# Proteome of human pancreatic ductal adenocarcinoma cells after 5 days of sotorasib, the ZBTB11 degrader JWJ-01-306, or both (1 to 209 of 419)

Pancreatic cancer cells were exposed for five days to vehicle, sotorasib (a covalent inhibitor of the KRAS G12C mutant), JWJ-01-306, or the two combined. JWJ-01-306 is a molecular glue degrader that removes ZBTB11, a transcription factor needed for nuclear expression of mitochondrial ribosome and respiratory chain genes. The design tests whether targeting mitochondrial biogenesis complements K-Ras inhibition.

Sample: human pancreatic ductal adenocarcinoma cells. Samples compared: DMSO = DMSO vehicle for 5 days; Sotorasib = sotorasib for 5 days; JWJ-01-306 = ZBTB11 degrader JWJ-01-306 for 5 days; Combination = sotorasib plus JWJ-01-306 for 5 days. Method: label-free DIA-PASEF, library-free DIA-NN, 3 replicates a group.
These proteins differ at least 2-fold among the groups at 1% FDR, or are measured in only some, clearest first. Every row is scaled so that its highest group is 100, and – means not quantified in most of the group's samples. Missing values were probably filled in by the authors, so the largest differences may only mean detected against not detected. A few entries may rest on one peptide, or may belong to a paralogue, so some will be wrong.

CALB2 (Calretinin): DMSO = 100, Sotorasib = 7, JWJ-01-306 = 64, Combination = 30; TNFRSF6B (Tumor necrosis factor receptor superfamily member 6B): DMSO = 57, Sotorasib = 17, JWJ-01-306 = 100, Combination = 29; CTH (Cystathionine gamma-lyase): DMSO = 19, Sotorasib = 49, JWJ-01-306 = 67, Combination = 100; SPRY4 (Protein sprouty homolog 4): DMSO = 77, Sotorasib = 14, JWJ-01-306 = 100, Combination = 24; CDA (Cytidine deaminase): DMSO = 9, Sotorasib = 18, JWJ-01-306 = 34, Combination = 100; ALDOC (Fructose-bisphosphate aldolase C): DMSO = 23, Sotorasib = 26, JWJ-01-306 = 84, Combination = 100; FKBP7 (Peptidyl-prolyl cis-trans isomerase FKBP7): DMSO = 11, Sotorasib = 26, JWJ-01-306 = 65, Combination = 100; HSPA5 (Endoplasmic reticulum chaperone BiP): DMSO = 26, Sotorasib = 32, JWJ-01-306 = 100, Combination = 75; NIBAN1 (Protein Niban 1): DMSO = 21, Sotorasib = 21, JWJ-01-306 = 100, Combination = 59; FASN (Fatty acid synthase): DMSO = 33, Sotorasib = 28, JWJ-01-306 = 98, Combination = 100; PTGDS (Prostaglandin-H2 D-isomerase): DMSO = 15, Sotorasib = 45, JWJ-01-306 = 29, Combination = 100.
MACROD1 (ADP-ribose glycohydrolase MACROD1): DMSO = 74, Sotorasib = 26, JWJ-01-306 = 100, Combination = 63; ASS1 (Argininosuccinate synthase): DMSO = 29, Sotorasib = 26, JWJ-01-306 = 97, Combination = 100; ACSL1 (Long-chain-fatty-acid--CoA ligase 1): DMSO = 29, Sotorasib = 33, JWJ-01-306 = 61, Combination = 100; DHCR7 (7-dehydrocholesterol reductase): DMSO = 25, Sotorasib = 31, JWJ-01-306 = 96, Combination = 100; FKBP14 (Peptidyl-prolyl cis-trans isomerase FKBP14): DMSO = 25, Sotorasib = 40, JWJ-01-306 = 96, Combination = 100; LIMA1 (LIM domain and actin-binding protein 1): DMSO = 32, Sotorasib = 100, JWJ-01-306 = 32, Combination = 61; FAM107B (Protein FAM107B): DMSO = 39, Sotorasib = 100, JWJ-01-306 = 26, Combination = 67; PRXL2A (Peroxiredoxin-like 2A): DMSO = 38, Sotorasib = 28, JWJ-01-306 = 100, Combination = 97; AKR1C2 (Aldo-keto reductase family 1 member C2): DMSO = 24, Sotorasib = 84, JWJ-01-306 = 58, Combination = 100; FTL (Ferritin light chain): DMSO = 26, Sotorasib = 100, JWJ-01-306 = 35, Combination = 82; CAT (Catalase): DMSO = 33, Sotorasib = 100, JWJ-01-306 = 33, Combination = 85.
TAPBP (Tapasin): DMSO = 28, Sotorasib = 76, JWJ-01-306 = 48, Combination = 100; TIMP1 (Metalloproteinase inhibitor 1): DMSO = 62, Sotorasib = 25, JWJ-01-306 = 100, Combination = 36; PDXDC1 (Pyridoxal-dependent decarboxylase domain-containing protein 1): DMSO = 35, Sotorasib = 39, JWJ-01-306 = 100, Combination = 87; SOD2 (Superoxide dismutase [Mn], mitochondrial): DMSO = 28, Sotorasib = 64, JWJ-01-306 = 35, Combination = 100; MVP (Major vault protein): DMSO = 52, Sotorasib = 100, JWJ-01-306 = 32, Combination = 59; FDFT1 (Squalene synthase): DMSO = 28, Sotorasib = 39, JWJ-01-306 = 100, Combination = 70; RAB18 (Ras-related protein Rab-18): DMSO = 35, Sotorasib = 43, JWJ-01-306 = 100, Combination = 88; LSS (Lanosterol synthase): DMSO = 34, Sotorasib = 50, JWJ-01-306 = 67, Combination = 100; CLU (Clusterin): DMSO = 17, Sotorasib = 39, JWJ-01-306 = 50, Combination = 100; FDPS (Farnesyl pyrophosphate synthase): DMSO = 35, Sotorasib = 35, JWJ-01-306 = 100, Combination = 94; MPV17L2 (Mpv17-like protein 2): DMSO = 16, Sotorasib = 23, JWJ-01-306 = 100, Combination = 98.
SCPEP1 (Retinoid-inducible serine carboxypeptidase): DMSO = 53, Sotorasib = 100, JWJ-01-306 = 22, Combination = 32; APOL2 (Apolipoprotein L2): DMSO = 31, Sotorasib = 97, JWJ-01-306 = 68, Combination = 100; LPP (Lipoma-preferred partner): DMSO = 98, Sotorasib = 100, JWJ-01-306 = 36, Combination = 28; SULT1A1 (Sulfotransferase 1A1): DMSO = 26, Sotorasib = 35, JWJ-01-306 = 42, Combination = 100; SLC23A3 (Solute carrier family 23 member 3): DMSO = 95, Sotorasib = 19, JWJ-01-306 = 100, Combination = 18; HSP90B1 (Endoplasmin): DMSO = 38, Sotorasib = 38, JWJ-01-306 = 100, Combination = 77; IDI1 (Isopentenyl-diphosphate Delta-isomerase 1): DMSO = 32, Sotorasib = 40, JWJ-01-306 = 100, Combination = 81; EPHA2 (Ephrin type-A receptor 2): DMSO = 64, Sotorasib = 30, JWJ-01-306 = 100, Combination = 42; GOLM2 (Protein GOLM2): DMSO = 30, Sotorasib = 43, JWJ-01-306 = 89, Combination = 100; KLC4 (Kinesin light chain 4): DMSO = 33, Sotorasib = 44, JWJ-01-306 = 92, Combination = 100; IER2 (Immediate early response gene 2 protein): DMSO = 100, Sotorasib = 38, JWJ-01-306 = 73, Combination = 19.
ZMYM2 (Zinc finger MYM-type protein 2): DMSO = 100, Sotorasib = 80, JWJ-01-306 = 25, Combination = 24; AKR1A1 (Aldo-keto reductase family 1 member A1): DMSO = 36, Sotorasib = 43, JWJ-01-306 = 94, Combination = 100; IDH1 (Isocitrate dehydrogenase [NADP] cytoplasmic): DMSO = 37, Sotorasib = 49, JWJ-01-306 = 68, Combination = 100; CDCP1 (CUB domain-containing protein 1): DMSO = 83, Sotorasib = 28, JWJ-01-306 = 100, Combination = 35; MANF (Mesencephalic astrocyte-derived neurotrophic factor): DMSO = 36, Sotorasib = 37, JWJ-01-306 = 100, Combination = 77; TRAFD1 (TRAF-type zinc finger domain-containing protein 1): DMSO = 32, Sotorasib = 85, JWJ-01-306 = 31, Combination = 100; TPPP (Tubulin polymerization-promoting protein): DMSO = 29, Sotorasib = 100, JWJ-01-306 = 34, Combination = 71; CTSL (Procathepsin L): DMSO = 46, Sotorasib = 32, JWJ-01-306 = 100, Combination = 56; ALDH2 (Aldehyde dehydrogenase, mitochondrial): DMSO = 100, Sotorasib = 73, JWJ-01-306 = 12, Combination = 10; ACSS2 (Acetyl-coenzyme A synthetase, cytoplasmic): DMSO = 38, Sotorasib = 40, JWJ-01-306 = 100, Combination = 95; YIPF6 (Protein YIPF6): DMSO = 31, Sotorasib = 38, JWJ-01-306 = 90, Combination = 100.
ACSS1 (Acetyl-coenzyme A synthetase 2-like, mitochondrial): DMSO = 32, Sotorasib = 36, JWJ-01-306 = 84, Combination = 100; SLC17A5 (Sialin): DMSO = 25, Sotorasib = 47, JWJ-01-306 = 66, Combination = 100; SFN (14-3-3 protein sigma): DMSO = 24, Sotorasib = 20, JWJ-01-306 = 52, Combination = 100; P4HB (Protein disulfide-isomerase): DMSO = 40, Sotorasib = 52, JWJ-01-306 = 100, Combination = 96; CCDC144BP (Putative coiled-coil domain-containing protein 144B): DMSO = 13, Sotorasib = 89, JWJ-01-306 = 96, Combination = 100; SEC11C (Signal peptidase complex catalytic subunit SEC11C): DMSO = 37, Sotorasib = 18, JWJ-01-306 = 100, Combination = 86; KRT19 (Keratin, type I cytoskeletal 19): DMSO = 100, Sotorasib = 31, JWJ-01-306 = 63, Combination = 31; ARF4 (ADP-ribosylation factor 4): DMSO = 31, Sotorasib = 32, JWJ-01-306 = 100, Combination = 86; ARG2 (Arginase-2, mitochondrial): DMSO = 31, Sotorasib = 36, JWJ-01-306 = 100, Combination = 68; PRRC1 (Protein PRRC1): DMSO = 42, Sotorasib = 49, JWJ-01-306 = 100, Combination = 100; PBXIP1 (Pre-B-cell leukemia transcription factor-interacting protein 1): DMSO = 40, Sotorasib = 52, JWJ-01-306 = 80, Combination = 100.
MVK (Mevalonate kinase): DMSO = 29, Sotorasib = 35, JWJ-01-306 = 89, Combination = 100; PAQR7 (Membrane progestin receptor alpha): DMSO = 24, Sotorasib = 77, JWJ-01-306 = 45, Combination = 100; CLASRP (CLK4-associating serine/arginine rich protein): DMSO = 100, Sotorasib = 78, JWJ-01-306 = 88, Combination = 21; GFPT1 (Glutamine--fructose-6-phosphate aminotransferase [isomerizing] 1): DMSO = 44, Sotorasib = 42, JWJ-01-306 = 100, Combination = 79; DPP7 (Dipeptidyl peptidase 2): DMSO = 75, Sotorasib = 100, JWJ-01-306 = 38, Combination = 57; WARS1 (Tryptophan--tRNA ligase, cytoplasmic): DMSO = 42, Sotorasib = 86, JWJ-01-306 = 55, Combination = 100; MVD (Diphosphomevalonate decarboxylase): DMSO = 41, Sotorasib = 45, JWJ-01-306 = 100, Combination = 99; LPCAT3 (Lysophospholipid acyltransferase 5): DMSO = 31, Sotorasib = 43, JWJ-01-306 = 54, Combination = 100; GOLIM4 (Golgi integral membrane protein 4): DMSO = 37, Sotorasib = 46, JWJ-01-306 = 90, Combination = 100; ME1 (NADP-dependent malic enzyme): DMSO = 40, Sotorasib = 64, JWJ-01-306 = 73, Combination = 100; DNAJC3 (DnaJ homolog subfamily C member 3): DMSO = 39, Sotorasib = 51, JWJ-01-306 = 100, Combination = 86.
TRIP6 (Thyroid receptor-interacting protein 6): DMSO = 93, Sotorasib = 100, JWJ-01-306 = 48, Combination = 44; ERG28 (Ergosterol biosynthetic protein 28 homolog): DMSO = 37, Sotorasib = 30, JWJ-01-306 = 100, Combination = 79; ZNRD2 (Protein ZNRD2): DMSO = 42, Sotorasib = 39, JWJ-01-306 = 100, Combination = 76; NT5E (5'-nucleotidase): DMSO = 100, Sotorasib = 44, JWJ-01-306 = 92, Combination = 40; FGF2 (Fibroblast growth factor 2): DMSO = 38, Sotorasib = 100, JWJ-01-306 = 44, Combination = 78; PGRMC1 (Membrane-associated progesterone receptor component 1): DMSO = 45, Sotorasib = 39, JWJ-01-306 = 86, Combination = 100; DHCR24 (Delta(24)-sterol reductase): DMSO = 37, Sotorasib = 50, JWJ-01-306 = 100, Combination = 98; SEC22B (Vesicle-trafficking protein SEC22b): DMSO = 45, Sotorasib = 53, JWJ-01-306 = 93, Combination = 100; EBP (3-beta-hydroxysteroid-Delta(8),Delta(7)-isomerase): DMSO = 30, Sotorasib = 41, JWJ-01-306 = 100, Combination = 98; THEM6 (Protein THEM6): DMSO = 46, Sotorasib = 37, JWJ-01-306 = 100, Combination = 92; PLAU (Urokinase-type plasminogen activator): DMSO = 69, Sotorasib = 25, JWJ-01-306 = 100, Combination = 33.
HLA-C (HLA class I histocompatibility antigen, C alpha chain): DMSO = 39, Sotorasib = 65, JWJ-01-306 = 47, Combination = 100; UAP1L1 (UDP-N-acetylhexosamine pyrophosphorylase-like protein 1): DMSO = 37, Sotorasib = 48, JWJ-01-306 = 84, Combination = 100; ZBTB21 (Zinc finger and BTB domain-containing protein 21): DMSO = 91, Sotorasib = 100, JWJ-01-306 = 27, Combination = 34; PTGES (Prostaglandin E synthase): DMSO = 79, Sotorasib = 32, JWJ-01-306 = 100, Combination = 60; HSD17B7 (3-keto-steroid reductase/17-beta-hydroxysteroid dehydrogenase 7): DMSO = 40, Sotorasib = 41, JWJ-01-306 = 92, Combination = 100; QPCTL (Glutaminyl-peptide cyclotransferase-like protein): DMSO = 48, Sotorasib = 38, JWJ-01-306 = 100, Combination = 84; USP11 (Ubiquitin carboxyl-terminal hydrolase 11): DMSO = 46, Sotorasib = 51, JWJ-01-306 = 100, Combination = 87; ACACA (Acetyl-CoA carboxylase 1): DMSO = 50, Sotorasib = 47, JWJ-01-306 = 87, Combination = 100; CALU (Calumenin): DMSO = 44, Sotorasib = 44, JWJ-01-306 = 100, Combination = 95; CRIP2 (Cysteine-rich protein 2): DMSO = 78, Sotorasib = 100, JWJ-01-306 = 41, Combination = 57; LRRC8D (Volume-regulated anion channel subunit LRRC8D): DMSO = 44, Sotorasib = 100, JWJ-01-306 = 41, Combination = 77.
PNPLA2 (Patatin-like phospholipase domain-containing protein 2): DMSO = 42, Sotorasib = 47, JWJ-01-306 = 83, Combination = 100; GPX1 (Glutathione peroxidase 1): DMSO = 100, Sotorasib = 38, JWJ-01-306 = 74, Combination = 37; IKBIP (Inhibitor of nuclear factor kappa-B kinase-interacting protein): DMSO = 45, Sotorasib = 47, JWJ-01-306 = 98, Combination = 100; RDH11 (Retinol dehydrogenase 11): DMSO = 44, Sotorasib = 52, JWJ-01-306 = 100, Combination = 95; CFB (Complement factor B): DMSO = 20, Sotorasib = 64, JWJ-01-306 = 25, Combination = 100; THBS3 (Thrombospondin-3): DMSO = 42, Sotorasib = 80, JWJ-01-306 = 47, Combination = 100; ENDOG (Endonuclease G, mitochondrial): DMSO = 76, Sotorasib = 100, JWJ-01-306 = 39, Combination = 54; PDIA4 (Protein disulfide-isomerase A4): DMSO = 47, Sotorasib = 48, JWJ-01-306 = 100, Combination = 84; MSMO1 (Methylsterol monooxygenase 1): DMSO = 24, Sotorasib = 36, JWJ-01-306 = 100, Combination = 81; KLK6 (Kallikrein-6): DMSO = 13, Sotorasib = 25, JWJ-01-306 = 23, Combination = 100; ALDH4A1 (Delta-1-pyrroline-5-carboxylate dehydrogenase, mitochondrial): DMSO = 62, Sotorasib = 100, JWJ-01-306 = 43, Combination = 61.
CALR (Calreticulin): DMSO = 47, Sotorasib = 53, JWJ-01-306 = 100, Combination = 93; SEC24A (Protein transport protein Sec24A): DMSO = 46, Sotorasib = 57, JWJ-01-306 = 100, Combination = 92; HYOU1 (Hypoxia up-regulated protein 1): DMSO = 47, Sotorasib = 51, JWJ-01-306 = 100, Combination = 84; SH3BGRL (Adapter SH3BGRL): DMSO = 33, Sotorasib = 76, JWJ-01-306 = 48, Combination = 100; WIZ (Protein Wiz): DMSO = 99, Sotorasib = 100, JWJ-01-306 = 20, Combination = 9; PHGDH (D-3-phosphoglycerate dehydrogenase): DMSO = 50, Sotorasib = 45, JWJ-01-306 = 98, Combination = 100; IGF2R (Cation-independent mannose-6-phosphate receptor): DMSO = 48, Sotorasib = 54, JWJ-01-306 = 100, Combination = 93; CARD17P (Putative caspase recruitment domain-containing protein 17P): DMSO = 76, Sotorasib = 18, JWJ-01-306 = 100, Combination = 28; EMC9 (ER membrane protein complex subunit 9): DMSO = 27, Sotorasib = 56, JWJ-01-306 = 84, Combination = 100; ARHGEF16 (Rho guanine nucleotide exchange factor 16): DMSO = 67, Sotorasib = 32, JWJ-01-306 = 100, Combination = 62; SAT2 (Thialysine N-epsilon-acetyltransferase): DMSO = 38, Sotorasib = 53, JWJ-01-306 = 88, Combination = 100.
CTNNB1 (Catenin beta-1): DMSO = 100, Sotorasib = 33, JWJ-01-306 = 77, Combination = 32; MAN2B1 (Lysosomal alpha-mannosidase): DMSO = 61, Sotorasib = 100, JWJ-01-306 = 42, Combination = 76; HSDL2 (Hydroxysteroid dehydrogenase-like protein 2): DMSO = 70, Sotorasib = 100, JWJ-01-306 = 45, Combination = 64; CTSD (Cathepsin D): DMSO = 45, Sotorasib = 68, JWJ-01-306 = 48, Combination = 100; CYP4F11 (Cytochrome P450 4F11): DMSO = 24, Sotorasib = 47, JWJ-01-306 = 59, Combination = 100; TK1 (Thymidine kinase, cytosolic): DMSO = 100, Sotorasib = 40, JWJ-01-306 = 88, Combination = 67; PPIL4 (Peptidyl-prolyl cis-trans isomerase-like 4): DMSO = 100, Sotorasib = 90, JWJ-01-306 = 56, Combination = 44; SEC31A (Protein transport protein Sec31A): DMSO = 48, Sotorasib = 64, JWJ-01-306 = 91, Combination = 100; CYP51A1 (Lanosterol 14-alpha demethylase): DMSO = 52, Sotorasib = 42, JWJ-01-306 = 100, Combination = 89; GPX8 (Probable glutathione peroxidase 8): DMSO = 45, Sotorasib = 62, JWJ-01-306 = 100, Combination = 99; YIF1A (Protein YIF1A): DMSO = 33, Sotorasib = 35, JWJ-01-306 = 100, Combination = 81.
ERRFI1 (ERBB receptor feedback inhibitor 1): DMSO = 100, Sotorasib = 56, JWJ-01-306 = 70, Combination = 38; GOLGA5 (Golgin subfamily A member 5): DMSO = 48, Sotorasib = 53, JWJ-01-306 = 100, Combination = 94; CES2 (Cocaine esterase): DMSO = 51, Sotorasib = 76, JWJ-01-306 = 43, Combination = 100; UBE2C (Ubiquitin-conjugating enzyme E2 C): DMSO = 100, Sotorasib = 39, JWJ-01-306 = 77, Combination = 59; MCM7 (DNA replication licensing factor MCM7): DMSO = 100, Sotorasib = 55, JWJ-01-306 = 66, Combination = 48; PGD (6-phosphogluconate dehydrogenase, decarboxylating): DMSO = 48, Sotorasib = 70, JWJ-01-306 = 89, Combination = 100; ISG20 (Interferon-stimulated gene 20 kDa protein): DMSO = 28, Sotorasib = 89, JWJ-01-306 = 45, Combination = 100; NEU1 (Sialidase-1): DMSO = 42, Sotorasib = 59, JWJ-01-306 = 69, Combination = 100; EIF2AK3 (Eukaryotic translation initiation factor 2-alpha kinase 3): DMSO = 36, Sotorasib = 51, JWJ-01-306 = 98, Combination = 100; THEMIS2 (Protein THEMIS2): DMSO = 100, Sotorasib = 56, JWJ-01-306 = 78, Combination = 39; HKDC1 (Hexokinase HKDC1): DMSO = 41, Sotorasib = 70, JWJ-01-306 = 86, Combination = 100.
HMGCS1 (Hydroxymethylglutaryl-CoA synthase, cytoplasmic): DMSO = 41, Sotorasib = 44, JWJ-01-306 = 100, Combination = 81; AKR1B1 (Aldo-keto reductase family 1 member B1): DMSO = 45, Sotorasib = 59, JWJ-01-306 = 64, Combination = 100; EML2 (Echinoderm microtubule-associated protein-like 2): DMSO = 53, Sotorasib = 48, JWJ-01-306 = 100, Combination = 79; AKR1C3/AKR1C2/AKR1C1 (Aldo-keto reductase family 1 member C3): DMSO = 42, Sotorasib = 99, JWJ-01-306 = 69, Combination = 100; MAN2B2 (Epididymis-specific alpha-mannosidase): DMSO = 50, Sotorasib = 100, JWJ-01-306 = 36, Combination = 59; P4HA1 (Prolyl 4-hydroxylase subunit alpha-1): DMSO = 50, Sotorasib = 68, JWJ-01-306 = 94, Combination = 100; KANK2 (KN motif and ankyrin repeat domain-containing protein 2): DMSO = 100, Sotorasib = 48, JWJ-01-306 = 61, Combination = 47; COX19 (Cytochrome c oxidase assembly protein COX19): DMSO = 100, Sotorasib = 20, JWJ-01-306 = 63, Combination = 13; KIF1A (Kinesin-like protein KIF1A): DMSO = 50, Sotorasib = 44, JWJ-01-306 = 100, Combination = 76; IVNS1ABP (Influenza virus NS1A-binding protein): DMSO = 76, Sotorasib = 44, JWJ-01-306 = 100, Combination = 50; PRMT2 (Protein arginine N-methyltransferase 2): DMSO = 26, Sotorasib = 32, JWJ-01-306 = 100, Combination = 21.
WDHD1 (WD repeat and HMG-box DNA-binding protein 1): DMSO = 100, Sotorasib = 46, JWJ-01-306 = 85, Combination = 62; SS18L2 (SS18-like protein 2): DMSO = 100, Sotorasib = 87, JWJ-01-306 = 16, Combination = 75; PLBD1 (Phospholipase B-like 1): DMSO = 62, Sotorasib = 100, JWJ-01-306 = 46, Combination = 89; TRIP13 (Pachytene checkpoint protein 2 homolog): DMSO = 82, Sotorasib = 44, JWJ-01-306 = 100, Combination = 78; PC (Pyruvate carboxylase, mitochondrial): DMSO = 49, Sotorasib = 58, JWJ-01-306 = 63, Combination = 100; PIMREG (Protein PIMREG): DMSO = 100, Sotorasib = 25, JWJ-01-306 = 63, Combination = 56; PNP (Purine nucleoside phosphorylase): DMSO = 75, Sotorasib = 45, JWJ-01-306 = 100, Combination = 67; MGAT2 (Alpha-1,6-mannosyl-glycoprotein 2-beta-N-acetylglucosaminyltransferase): DMSO = 43, Sotorasib = 65, JWJ-01-306 = 87, Combination = 100; ACAD11 (Acyl-CoA dehydrogenase family member 11): DMSO = 47, Sotorasib = 68, JWJ-01-306 = 83, Combination = 100; PGM3 (Phosphoacetylglucosamine mutase): DMSO = 45, Sotorasib = 52, JWJ-01-306 = 98, Combination = 100; GMEB2 (Glucocorticoid modulatory element-binding protein 2): DMSO = 81, Sotorasib = 100, JWJ-01-306 = 17, Combination = 73.
BTN3A3 (Butyrophilin subfamily 3 member A3): DMSO = 27, Sotorasib = 55, JWJ-01-306 = 81, Combination = 100; PSAP (Prosaposin): DMSO = 58, Sotorasib = 100, JWJ-01-306 = 47, Combination = 83; SLC4A2 (Anion exchange protein 2): DMSO = 86, Sotorasib = 100, JWJ-01-306 = 46, Combination = 62; SDF2L1 (Stromal cell-derived factor 2-like protein 1): DMSO = 53, Sotorasib = 41, JWJ-01-306 = 100, Combination = 88; SLC20A1 (Sodium-dependent phosphate transporter 1): DMSO = 89, Sotorasib = 25, JWJ-01-306 = 100, Combination = 73; ZFP91 (E3 ubiquitin-protein ligase ZFP91): DMSO = 100, Sotorasib = 92, JWJ-01-306 = 20, Combination = 29; SPRY2 (Protein sprouty homolog 2): DMSO = 100, Sotorasib = 52, JWJ-01-306 = 88, Combination = 39; LYSMD3 (LysM and putative peptidoglycan-binding domain-containing protein 3): DMSO = 36, Sotorasib = 55, JWJ-01-306 = 87, Combination = 100; RABAC1 (Prenylated Rab acceptor protein 1): DMSO = 43, Sotorasib = 45, JWJ-01-306 = 87, Combination = 100; WBP2 (WW domain-binding protein 2): DMSO = 42, Sotorasib = 36, JWJ-01-306 = 100, Combination = 68; PPT2 (Lysosomal thioesterase PPT2): DMSO = 57, Sotorasib = 100, JWJ-01-306 = 37, Combination = 82.
ENO2 (Gamma-enolase): DMSO = 46, Sotorasib = 49, JWJ-01-306 = 100, Combination = 90; PTK2B (Protein-tyrosine kinase 2-beta): DMSO = 23, Sotorasib = 56, JWJ-01-306 = 24, Combination = 100; BPNT2 (Golgi-resident adenosine 3',5'-bisphosphate 3'-phosphatase): DMSO = 45, Sotorasib = 47, JWJ-01-306 = 97, Combination = 100; TMX2 (Thioredoxin-related transmembrane protein 2): DMSO = 37, Sotorasib = 68, JWJ-01-306 = 70, Combination = 100; GFPT2/GFPT1 (Glutamine--fructose-6-phosphate aminotransferase [isomerizing] 2): DMSO = 40, Sotorasib = 39, JWJ-01-306 = 100, Combination = 77; SLC4A7 (Sodium bicarbonate cotransporter 3): DMSO = 53, Sotorasib = 45, JWJ-01-306 = 100, Combination = 59; GLA (Alpha-galactosidase A): DMSO = 66, Sotorasib = 100, JWJ-01-306 = 46, Combination = 72; CNPY4 (Protein canopy homolog 4): DMSO = 46, Sotorasib = 86, JWJ-01-306 = 68, Combination = 100; LNPK (Endoplasmic reticulum junction formation protein lunapark): DMSO = 43, Sotorasib = 62, JWJ-01-306 = 81, Combination = 100; FAM114A1 (Protein NOXP20): DMSO = 49, Sotorasib = 51, JWJ-01-306 = 100, Combination = 94; CRIM1 (Cysteine-rich motor neuron 1 protein): DMSO = 38, Sotorasib = 100, JWJ-01-306 = 46, Combination = 80.
CNTNAP1 (Contactin-associated protein 1): DMSO = 64, Sotorasib = 100, JWJ-01-306 = 49, Combination = 81; RBM3 (RNA-binding protein 3): DMSO = 80, Sotorasib = 100, JWJ-01-306 = 47, Combination = 92; EML1/EML2 (Echinoderm microtubule-associated protein-like 1): DMSO = 46, Sotorasib = 44, JWJ-01-306 = 100, Combination = 87; PKP3 (Plakophilin-3): DMSO = 61, Sotorasib = 100, JWJ-01-306 = 44, Combination = 68; UHRF2/UHRF1 (E3 ubiquitin-protein ligase UHRF2): DMSO = 100, Sotorasib = 42, JWJ-01-306 = 66, Combination = 52; GOSR2 (Golgi SNAP receptor complex member 2): DMSO = 45, Sotorasib = 55, JWJ-01-306 = 100, Combination = 100; MARCKSL1 (MARCKS-related protein): DMSO = 69, Sotorasib = 100, JWJ-01-306 = 47, Combination = 61; SEC62 (Translocation protein SEC62): DMSO = 48, Sotorasib = 56, JWJ-01-306 = 100, Combination = 87; CTSV (Cathepsin L2): DMSO = 70, Sotorasib = 27, JWJ-01-306 = 100, Combination = 78; TUBB2A (Tubulin beta-2A chain): DMSO = 47, Sotorasib = 86, JWJ-01-306 = 70, Combination = 100; KYAT1 (Kynurenine--oxoglutarate transaminase 1): DMSO = 46, Sotorasib = 45, JWJ-01-306 = 100, Combination = 86.
ETFDH (Electron transfer flavoprotein-ubiquinone oxidoreductase, mitochondrial): DMSO = 68, Sotorasib = 100, JWJ-01-306 = 50, Combination = 63; FAM3C (Protein FAM3C): DMSO = 49, Sotorasib = 59, JWJ-01-306 = 97, Combination = 100; GPRIN1 (G protein-regulated inducer of neurite outgrowth 1): DMSO = 100, Sotorasib = 72, JWJ-01-306 = 65, Combination = 48; TK2 (Thymidine kinase 2, mitochondrial): DMSO = 86, Sotorasib = 100, JWJ-01-306 = 39, Combination = 47; S100A3 (Protein S100-A3): DMSO = 63, Sotorasib = 41, JWJ-01-306 = 74, Combination = 100; GMPPA (Mannose-1-phosphate guanylyltransferase regulatory subunit alpha): DMSO = 44, Sotorasib = 60, JWJ-01-306 = 78, Combination = 100; PRIM1 (DNA primase small subunit): DMSO = 100, Sotorasib = 44, JWJ-01-306 = 88, Combination = 66; IFI30 (Gamma-interferon-inducible lysosomal thiol reductase): DMSO = 49, Sotorasib = 100, JWJ-01-306 = 28, Combination = 74; PSMB10 (Proteasome subunit beta type-10): DMSO = 50, Sotorasib = 100, JWJ-01-306 = 47, Combination = 73; DNA2 (DNA replication ATP-dependent helicase/nuclease DNA2): DMSO = 100, Sotorasib = 93, JWJ-01-306 = 19, Combination = 20; CEBPB (CCAAT/enhancer-binding protein beta): DMSO = 49, Sotorasib = 79, JWJ-01-306 = 52, Combination = 100.

In both groups given JWJ-01-306, ER chaperones and enzymes of fatty acid and cholesterol synthesis, including HSPA5, FKBP14, FASN, DHCR7 and FDFT1, sit well above their vehicle levels. Sotorasib alone and in combination lowers the ERK target SPRY4 and raises ferritin light chain and catalase. WIZ is low with the degrader, a likely off-target neosubstrate of cereblon-based glues.